## Positive-mode metabolome of human buffy-coat platelet concentrates stored at room temperature or 4 °C for up to 14 days

Platelet concentrates in plasma were produced from buffy coats, pooled from three units and split into three identical bags. These were kept at 22 °C with agitation, which is standard blood-bank practice, at 4 °C with agitation, or at 4 °C without agitation, and sampled up to day 14. Refrigerated storage limits bacterial growth but changes platelet behaviour, and the metabolome tracks how each condition ages the product. The samples are whole concentrate, so plasma metabolites are included.

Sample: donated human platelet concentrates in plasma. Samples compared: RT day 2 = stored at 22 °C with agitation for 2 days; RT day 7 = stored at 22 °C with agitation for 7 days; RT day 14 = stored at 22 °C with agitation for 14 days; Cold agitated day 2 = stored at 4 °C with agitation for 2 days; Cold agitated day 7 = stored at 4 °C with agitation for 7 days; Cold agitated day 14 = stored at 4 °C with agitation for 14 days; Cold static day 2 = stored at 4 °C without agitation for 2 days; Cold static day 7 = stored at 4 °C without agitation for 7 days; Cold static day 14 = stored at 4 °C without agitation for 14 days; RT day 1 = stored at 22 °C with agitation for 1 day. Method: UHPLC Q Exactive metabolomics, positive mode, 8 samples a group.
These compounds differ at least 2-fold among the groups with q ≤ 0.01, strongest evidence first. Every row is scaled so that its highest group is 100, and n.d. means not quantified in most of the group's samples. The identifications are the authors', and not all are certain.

name	RT day 2	RT day 7	RT day 14	Cold agitated day 2	Cold agitated day 7	Cold agitated day 14	Cold static day 2	Cold static day 7	Cold static day 14	RT day 1
Glutamine	90	33	5	100	84	72	96	85	71	100
Cytidine	7	56	100	3	5	13	3	4	4	3
Hypoxanthine	13	39	100	15	43	84	16	42	82	9
Xanthine	16	48	100	11	26	53	12	25	48	10
Indoxyl	26	84	100	15	29	43	16	28	37	11
gamma-Glutamylalanine	51	28	11	58	42	39	71	36	36	100
Glutathione	54	13	15	76	66	48	77	64	59	100
Choline	23	53	100	22	25	33	23	26	31	22
Adenosine	100	79	20	61	89	75	62	77	60	56
5,6-Dihydrouracil	37	70	100	25	27	32	24	27	36	19
Cystine	91	35	30	100	81	50	94	79	57	97
Sphingosine	33	67	100	28	42	68	29	41	48	21
Bilirubin	37	39	25	26	32	36	40	66	100	22
IMP	37	34	39	96	100	68	97	91	98	62
Asparagine	100	67	44	100	87	81	94	93	80	98
Biliverdin	45	61	73	33	43	52	41	69	100	37
Arginine	46	71	100	38	41	50	40	41	48	41
GMP	89	65	45	100	94	63	86	82	62	97
5-Oxoproline	80	44	100	77	74	66	81	72	68	86
Hypotaurine	90	81	62	71	57	45	69	68	45	100

By day 14 at 22 °C, glutamine is nearly depleted and glutathione and cystine are much lower than in cold-stored units. Over the same period, the purine breakdown products hypoxanthine and xanthine accumulate, together with cytidine, choline and indoxyl. Hypoxanthine also rises substantially at 4 °C, which suggests that purine catabolism continues in the cold, only more slowly.